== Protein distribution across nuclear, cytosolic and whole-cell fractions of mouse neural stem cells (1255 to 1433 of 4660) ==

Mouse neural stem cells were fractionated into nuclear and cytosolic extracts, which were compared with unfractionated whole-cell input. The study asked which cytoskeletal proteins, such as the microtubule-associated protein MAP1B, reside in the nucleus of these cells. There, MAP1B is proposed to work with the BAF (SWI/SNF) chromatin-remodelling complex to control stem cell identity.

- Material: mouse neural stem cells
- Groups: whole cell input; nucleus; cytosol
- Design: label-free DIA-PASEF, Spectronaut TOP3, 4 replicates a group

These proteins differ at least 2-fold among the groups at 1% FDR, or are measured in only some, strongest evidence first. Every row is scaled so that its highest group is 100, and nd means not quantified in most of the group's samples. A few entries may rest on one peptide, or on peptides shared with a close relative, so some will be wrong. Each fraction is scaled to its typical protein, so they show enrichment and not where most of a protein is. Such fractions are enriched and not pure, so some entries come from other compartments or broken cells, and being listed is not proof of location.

Hemgn (Hemogen): whole cell input = 34, nucleus = 100, cytosol = 13; Dna2 (DNA replication ATP-dependent helicase/nuclease DNA2): whole cell input = 55, nucleus = 19, cytosol = 100; Evl (Ena/VASP-like protein): whole cell input = 31, nucleus = 100, cytosol = 20; Atp6v1h (V-type proton ATPase subunit H): whole cell input = 58, nucleus = 19, cytosol = 100; Bles03 (UPF0696 protein C11orf68 homolog): whole cell input = 53, nucleus = 13, cytosol = 100; Dennd10 (DENN domain-containing protein 10): whole cell input = 68, nucleus = 21, cytosol = 100; Ogfod3 (2-oxoglutarate and iron-dependent oxygenase domain-containing protein 3): whole cell input = 40, nucleus = 100, cytosol = 15; Arglu1 (Arginine and glutamate-rich protein 1): whole cell input = 28, nucleus = 100, cytosol = 18; Tasor (Protein TASOR): whole cell input = 27, nucleus = 100, cytosol = 11; Pex7 (Peroxisomal targeting signal 2 receptor): whole cell input = 62, nucleus = 16, cytosol = 100; Hspa14 (Heat shock 70 kDa protein 14): whole cell input = 56, nucleus = 22, cytosol = 100; Trappc3 (Trafficking protein particle complex subunit 3): whole cell input = 59, nucleus = 20, cytosol = 100; Ciao1 (Probable cytosolic iron-sulfur protein assembly protein CIAO1): whole cell input = 53, nucleus = 17, cytosol = 100; Ilkap (Integrin-linked kinase-associated serine/threonine phosphatase 2C): whole cell input = 97, nucleus = 22, cytosol = 100; Tbl2 (Transducin beta-like protein 2): whole cell input = 53, nucleus = 100, cytosol = 14; Trmt5 (tRNA (guanine(37)-N(1))-methyltransferase): whole cell input = 54, nucleus = 13, cytosol = 100; Trim35 (E3 ubiquitin-protein ligase TRIM35): whole cell input = 26, nucleus = 100, cytosol = 15.
Snrnp40 (U5 small nuclear ribonucleoprotein 40 kDa protein): whole cell input = 21, nucleus = 100, cytosol = 21; Clip2 (CAP-Gly domain-containing linker protein 2): whole cell input = 64, nucleus = 23, cytosol = 100; Pak2 (Serine/threonine-protein kinase PAK 2): whole cell input = 88, nucleus = 17, cytosol = 100; Impa2 (Inositol monophosphatase 2): whole cell input = 52, nucleus = 16, cytosol = 100; Drg2 (Developmentally-regulated GTP-binding protein 2): whole cell input = 59, nucleus = 14, cytosol = 100; Vps35 (Vacuolar protein sorting-associated protein 35): whole cell input = 56, nucleus = 19, cytosol = 100; Nfia (Nuclear factor 1 A-type): whole cell input = 33, nucleus = 100, cytosol = 22; Galt (Galactose-1-phosphate uridylyltransferase): whole cell input = 7, nucleus = 100, cytosol = 10; Mapk1ip1l (MAPK-interacting and spindle-stabilizing protein-like): whole cell input = 36, nucleus = 6, cytosol = 100; Wdr3 (WD repeat-containing protein 3): whole cell input = 17, nucleus = 100, cytosol = 20; Psmb7 (Proteasome subunit beta type-7): whole cell input = 55, nucleus = 19, cytosol = 100; Spin1 (Spindlin-1): whole cell input = 19, nucleus = 100, cytosol = 20; Smc5 (Structural maintenance of chromosomes protein 5): whole cell input = 33, nucleus = 100, cytosol = 20; Aspscr1 (Tether containing UBX domain for GLUT4): whole cell input = 49, nucleus = 17, cytosol = 100; Pclaf (PCNA-associated factor): whole cell input = 39, nucleus = 100, cytosol = 19; Eif3j1 (Eukaryotic translation initiation factor 3 subunit J-A): whole cell input = 59, nucleus = 16, cytosol = 100; Rps11 (Small ribosomal subunit protein uS17): whole cell input = 54, nucleus = 13, cytosol = 100.
Rad51ap1 (RAD51-associated protein 1): whole cell input = 46, nucleus = 100, cytosol = 17; Taf3 (Transcription initiation factor TFIID subunit 3): whole cell input = 14, nucleus = 100, cytosol = 12; Dnaaf5 (Dynein axonemal assembly factor 5): whole cell input = 67, nucleus = 18, cytosol = 100; Baiap2 (BAR/IMD domain-containing adapter protein 2): whole cell input = 38, nucleus = 100, cytosol = 21; Ntan1 (Protein N-terminal asparagine amidohydrolase): whole cell input = 52, nucleus = 13, cytosol = 100; Nherf1 (Na(+)/H(+) exchange regulatory cofactor NHE-RF1): whole cell input = 63, nucleus = 14, cytosol = 100; Qars1 (Glutamine--tRNA ligase): whole cell input = 55, nucleus = 19, cytosol = 100; Nip7 (60S ribosome subunit biogenesis protein NIP7 homolog): whole cell input = 20, nucleus = 100, cytosol = 14; Map3k4 (Mitogen-activated protein kinase kinase kinase 4): whole cell input = 67, nucleus = 20, cytosol = 100; Sh3bgrl3 (SH3 domain-binding glutamic acid-rich-like protein 3): whole cell input = 40, nucleus = 10, cytosol = 100; Q91V76 (Ester hydrolase C11orf54 homolog): whole cell input = 65, nucleus = 12, cytosol = 100; Nt5c2 (Cytosolic purine 5'-nucleotidase): whole cell input = 58, nucleus = 21, cytosol = 100; Ube3c (Ubiquitin-protein ligase E3C): whole cell input = 66, nucleus = 19, cytosol = 100; Zfand6 (AN1-type zinc finger protein 6): whole cell input = 36, nucleus = 17, cytosol = 100; Ube2q1 (Ubiquitin-conjugating enzyme E2 Q1): whole cell input = 70, nucleus = 18, cytosol = 100; Ufl1 (E3 UFM1-protein ligase 1): whole cell input = 59, nucleus = 100, cytosol = 20; Fndc3a (Fibronectin type-III domain-containing protein 3A): whole cell input = 60, nucleus = 100, cytosol = 17.
Ercc6l (DNA excision repair protein ERCC-6-like): whole cell input = 79, nucleus = 20, cytosol = 100; Ddx18 (ATP-dependent RNA helicase DDX18): whole cell input = 26, nucleus = 100, cytosol = 14; Vcpip1 (Deubiquitinating protein VCPIP1): whole cell input = 76, nucleus = 20, cytosol = 100; Stat1 (Signal transducer and activator of transcription 1): whole cell input = 67, nucleus = 20, cytosol = 100; Arid3a (AT-rich interactive domain-containing protein 3A): whole cell input = 38, nucleus = 100, cytosol = 11; Ubl4a (Ubiquitin-like protein 4A): whole cell input = 74, nucleus = 23, cytosol = 100; Plrg1 (Pleiotropic regulator 1): whole cell input = 25, nucleus = 100, cytosol = 21; Nup62 (Nuclear pore glycoprotein p62): whole cell input = 45, nucleus = 100, cytosol = 17; Zfr (Zinc finger RNA-binding protein): whole cell input = 20, nucleus = 100, cytosol = 24; Vps36 (Vacuolar protein-sorting-associated protein 36): whole cell input = 70, nucleus = 20, cytosol = 100; Qtrt1 (Queuine tRNA-ribosyltransferase catalytic subunit 1): whole cell input = 46, nucleus = 11, cytosol = 100; Rpl36a (Large ribosomal subunit protein eL42): whole cell input = 56, nucleus = 16, cytosol = 100; Nfyb (Nuclear transcription factor Y subunit beta): whole cell input = 23, nucleus = 100, cytosol = 20; Fam241a (Uncharacterized protein FAM241A): whole cell input = 100, nucleus = 93, cytosol = 9; Hnrnpa3 (Heterogeneous nuclear ribonucleoprotein A3): whole cell input = 22, nucleus = 100, cytosol = 19; Sbds (Ribosome maturation protein SBDS): whole cell input = 54, nucleus = 24, cytosol = 100; Stim2 (Stromal interaction molecule 2): whole cell input = 53, nucleus = 100, cytosol = 16.
Rrm2 (Ribonucleoside-diphosphate reductase subunit M2): whole cell input = 100, nucleus = 19, cytosol = 67; Lsm14a (Protein LSM14 homolog A): whole cell input = 62, nucleus = 22, cytosol = 100; Tubb4b (Tubulin beta-4B chain): whole cell input = 64, nucleus = 21, cytosol = 100; Spcs3 (Signal peptidase complex subunit 3): whole cell input = 85, nucleus = 100, cytosol = 18; Grcc10 (Protein C10): whole cell input = 65, nucleus = 21, cytosol = 100; Tpt1 (Translationally-controlled tumor protein): whole cell input = 50, nucleus = 16, cytosol = 100; Dohh (Deoxyhypusine hydroxylase): whole cell input = 47, nucleus = 13, cytosol = 100; Ncan (Neurocan core protein): whole cell input = 53, nucleus = 21, cytosol = 100; Phc2 (Polyhomeotic-like protein 2): whole cell input = 41, nucleus = 100, cytosol = 21; Cdc5l (Cell division cycle 5-like protein): whole cell input = 26, nucleus = 100, cytosol = 19; Ppp3cb (Serine/threonine-protein phosphatase 2B catalytic subunit beta isoform): whole cell input = 62, nucleus = 20, cytosol = 100; Ccdc6 (Coiled-coil domain-containing protein 6): whole cell input = 58, nucleus = 16, cytosol = 100; Armt1 (Damage-control phosphatase ARMT1): whole cell input = 49, nucleus = 8, cytosol = 100; Ubr2 (E3 ubiquitin-protein ligase UBR2): whole cell input = 53, nucleus = 18, cytosol = 100; Zcchc3 (Zinc finger CCHC domain-containing protein 3): whole cell input = 52, nucleus = 17, cytosol = 100; Dnal4 (Dynein axonemal light chain 4): whole cell input = 60, nucleus = 22, cytosol = 100; Atad5 (ATPase family AAA domain-containing protein 5): whole cell input = 21, nucleus = 100, cytosol = 17.
Cdkn1c (Cyclin-dependent kinase inhibitor 1C): whole cell input = 62, nucleus = 19, cytosol = 100; Pdap1 (28 kDa heat- and acid-stable phosphoprotein): whole cell input = 53, nucleus = 17, cytosol = 100; Jam2 (Junctional adhesion molecule B): whole cell input = 55, nucleus = 100, cytosol = 16; Trappc2l (Trafficking protein particle complex subunit 2-like protein): whole cell input = 59, nucleus = 19, cytosol = 100; Ubxn7 (UBX domain-containing protein 7): whole cell input = 73, nucleus = 24, cytosol = 100; Kdm2b (Lysine-specific demethylase 2B): whole cell input = 22, nucleus = 100, cytosol = 21; Mvk (Mevalonate kinase): whole cell input = 53, nucleus = 10, cytosol = 100; Man2c1 (Alpha-mannosidase 2C1): whole cell input = 38, nucleus = 12, cytosol = 100; Lef1 (Lymphoid enhancer-binding factor 1): whole cell input = 30, nucleus = 100, cytosol = 18; Commd9 (COMM domain-containing protein 9): whole cell input = 62, nucleus = 22, cytosol = 100; Nfyc (Nuclear transcription factor Y subunit gamma): whole cell input = 23, nucleus = 100, cytosol = 19; Api5 (Apoptosis inhibitor 5): whole cell input = 34, nucleus = 100, cytosol = 20; Bzw1 (eIF5-mimic protein 2): whole cell input = 70, nucleus = 16, cytosol = 100; Utp3 (Something about silencing protein 10): whole cell input = 26, nucleus = 100, cytosol = 19; Gmds (GDP-mannose 4,6 dehydratase): whole cell input = 55, nucleus = 15, cytosol = 100; Vat1l (Synaptic vesicle membrane protein VAT-1 homolog-like): whole cell input = 49, nucleus = 12, cytosol = 100; Irf2 (Interferon regulatory factor 2): whole cell input = 15, nucleus = 100, cytosol = nd.
Bag5 (BAG family molecular chaperone regulator 5): whole cell input = 59, nucleus = 23, cytosol = 100; Cstf2t (Cleavage stimulation factor subunit 2 tau variant): whole cell input = 31, nucleus = 100, cytosol = 20; Babam2 (BRISC and BRCA1-A complex member 2): whole cell input = 55, nucleus = 20, cytosol = 100; Cog3 (Conserved oligomeric Golgi complex subunit 3): whole cell input = 68, nucleus = 22, cytosol = 100; Gstm7 (Glutathione S-transferase Mu 7): whole cell input = 52, nucleus = 10, cytosol = 100; Pigs (GPI-anchor transamidase component PIGS): whole cell input = 67, nucleus = 100, cytosol = 12; Commd5 (COMM domain-containing protein 5): whole cell input = 65, nucleus = 17, cytosol = 100; Actl6a (Actin-like protein 6A): whole cell input = 20, nucleus = 100, cytosol = 24; Focad (Focadhesin): whole cell input = 57, nucleus = 20, cytosol = 100; Bpgm (Bisphosphoglycerate mutase): whole cell input = 54, nucleus = 10, cytosol = 100; Ttl (Tubulin--tyrosine ligase): whole cell input = 50, nucleus = 16, cytosol = 100; Snu13 (NHP2-like protein 1): whole cell input = 18, nucleus = 100, cytosol = 21; Vars1 (Valine--tRNA ligase): whole cell input = 56, nucleus = 23, cytosol = 100; Commd7 (COMM domain-containing protein 7): whole cell input = 61, nucleus = 20, cytosol = 100; Wdr76 (WD repeat-containing protein 76): whole cell input = 33, nucleus = 100, cytosol = 22; Setd1a (Histone-lysine N-methyltransferase SETD1A): whole cell input = 35, nucleus = 100, cytosol = 21; Prmt6 (Protein arginine N-methyltransferase 6): whole cell input = 47, nucleus = 19, cytosol = 100.
Hectd3 (E3 ubiquitin-protein ligase HECTD3): whole cell input = 62, nucleus = 22, cytosol = 100; Cbx2 (Chromobox protein homolog 2): whole cell input = 33, nucleus = 100, cytosol = 17; Cdc40 (Pre-mRNA-processing factor 17): whole cell input = 21, nucleus = 100, cytosol = 26; Gnpda2 (Glucosamine-6-phosphate deaminase 2): whole cell input = 50, nucleus = 18, cytosol = 100; Dusp3 (Dual specificity protein phosphatase 3): whole cell input = 20, nucleus = 100, cytosol = 17; Ccnd1 (G1/S-specific cyclin-D1): whole cell input = 66, nucleus = 12, cytosol = 100; Eno3 (Beta-enolase): whole cell input = 45, nucleus = 15, cytosol = 100; Copb1 (Coatomer subunit beta): whole cell input = 74, nucleus = 22, cytosol = 100; Kat8 (Histone acetyltransferase KAT8): whole cell input = 38, nucleus = 100, cytosol = 20; Tsc22d1 (TSC22 domain family protein 1): whole cell input = 61, nucleus = 16, cytosol = 100; Tbc1d13 (TBC1 domain family member 13): whole cell input = 61, nucleus = 16, cytosol = 100; Tut4 (Terminal uridylyltransferase 4): whole cell input = 63, nucleus = 23, cytosol = 100; Rpl30 (Large ribosomal subunit protein eL30): whole cell input = 53, nucleus = 20, cytosol = 100; Snx6 (Sorting nexin-6): whole cell input = 69, nucleus = 21, cytosol = 100; Olfml2b (Olfactomedin-like protein 2B): whole cell input = 15, nucleus = 100, cytosol = 28; Rpl17 (Large ribosomal subunit protein uL22): whole cell input = 56, nucleus = 20, cytosol = 100; Pja2 (E3 ubiquitin-protein ligase Praja-2): whole cell input = 66, nucleus = 19, cytosol = 100.
Cnep1r1 (Nuclear envelope phosphatase-regulatory subunit 1): whole cell input = 41, nucleus = 100, cytosol = 14; Dhrs4 (Dehydrogenase/reductase SDR family member 4): whole cell input = 31, nucleus = 100, cytosol = 19; Tbc1d15 (TBC1 domain family member 15): whole cell input = 73, nucleus = 20, cytosol = 100; Jmjd1c (Probable JmjC domain-containing histone demethylation protein 2C): whole cell input = 32, nucleus = 100, cytosol = 25; Chd9 (Chromodomain-helicase-DNA-binding protein 9): whole cell input = 31, nucleus = 100, cytosol = 14; Fbxo11 (F-box only protein 11): whole cell input = 26, nucleus = 100, cytosol = 20; Spcs2 (Signal peptidase complex subunit 2): whole cell input = 83, nucleus = 100, cytosol = 15; Msl3 (MSL complex subunit 3): whole cell input = 23, nucleus = 100, cytosol = 11; Rpl26 (Large ribosomal subunit protein uL24): whole cell input = 55, nucleus = 20, cytosol = 100; Snx2 (Sorting nexin-2): whole cell input = 74, nucleus = 20, cytosol = 100; Hnrnpa0 (Heterogeneous nuclear ribonucleoprotein A0): whole cell input = 23, nucleus = 100, cytosol = 19; Plpbp (Pyridoxal phosphate homeostasis protein): whole cell input = 60, nucleus = 19, cytosol = 100; Xab2 (Pre-mRNA-splicing factor SYF1): whole cell input = 19, nucleus = 100, cytosol = 20; Sgpl1 (Sphingosine-1-phosphate lyase 1): whole cell input = 47, nucleus = 100, cytosol = 21; Rcbtb2 (RCC1 and BTB domain-containing protein 2): whole cell input = 62, nucleus = 23, cytosol = 100; Gtdc1 (tRNA-queuosine alpha-mannosyltransferase): whole cell input = 44, nucleus = 16, cytosol = 100; Q9D937 (Uncharacterized protein C11orf98 homolog): whole cell input = 52, nucleus = 22, cytosol = 100.
Paxbp1 (PAX3- and PAX7-binding protein 1): whole cell input = 32, nucleus = 100, cytosol = 23; Ttc1 (Tetratricopeptide repeat protein 1): whole cell input = 81, nucleus = 19, cytosol = 100; Trmt1 (tRNA (guanine(26)-N(2))-dimethyltransferase): whole cell input = 47, nucleus = 16, cytosol = 100; Aasdhppt (L-aminoadipate-semialdehyde dehydrogenase-phosphopantetheinyl transferase): whole cell input = 57, nucleus = 18, cytosol = 100; Gpsm1 (G-protein-signaling modulator 1): whole cell input = 82, nucleus = 21, cytosol = 100; Znf827 (Zinc finger protein 827): whole cell input = 33, nucleus = 100, cytosol = 11; Rps2 (Small ribosomal subunit protein uS5): whole cell input = 58, nucleus = 21, cytosol = 100; Dus3l (tRNA-dihydrouridine(47) synthase [NAD(P)(+)]-like): whole cell input = 50, nucleus = 21, cytosol = 100; Ufc1 (Ubiquitin-fold modifier-conjugating enzyme 1): whole cell input = 54, nucleus = 19, cytosol = 100; Rbbp4 (Histone-binding protein RBBP4): whole cell input = 22, nucleus = 100, cytosol = 21; Cluh (Clustered mitochondria protein homolog): whole cell input = 56, nucleus = 20, cytosol = 100; Rpl5 (Large ribosomal subunit protein uL18): whole cell input = 53, nucleus = 23, cytosol = 100; Ssrp1 (FACT complex subunit SSRP1): whole cell input = 14, nucleus = 100, cytosol = 44; Pak1 (Serine/threonine-protein kinase PAK 1): whole cell input = 70, nucleus = 23, cytosol = 100; Abcd3 (ATP-binding cassette sub-family D member 3): whole cell input = 47, nucleus = 100, cytosol = 17; Slk (STE20-like serine/threonine-protein kinase): whole cell input = 68, nucleus = 23, cytosol = 100; Sri (Sorcin): whole cell input = 92, nucleus = 19, cytosol = 100.
Psmf1 (Proteasome inhibitor PI31 subunit): whole cell input = 95, nucleus = 21, cytosol = 100; Msmo1 (Methylsterol monooxygenase 1): whole cell input = 55, nucleus = 100, cytosol = 12; Rpl28 (Large ribosomal subunit protein eL28): whole cell input = 58, nucleus = 19, cytosol = 100; IntS13 (Integrator complex subunit 13): whole cell input = 36, nucleus = 100, cytosol = 20; Trappc12 (Trafficking protein particle complex subunit 12): whole cell input = 56, nucleus = 22, cytosol = 100; Pcgf2 (Polycomb group RING finger protein 2): whole cell input = 31, nucleus = 100, cytosol = 18; Rwdd4 (RWD domain-containing protein 4): whole cell input = 70, nucleus = 19, cytosol = 100; Orc4 (Origin recognition complex subunit 4): whole cell input = 50, nucleus = 100, cytosol = 21; Kptn (KICSTOR complex protein kaptin): whole cell input = 48, nucleus = 18, cytosol = 100.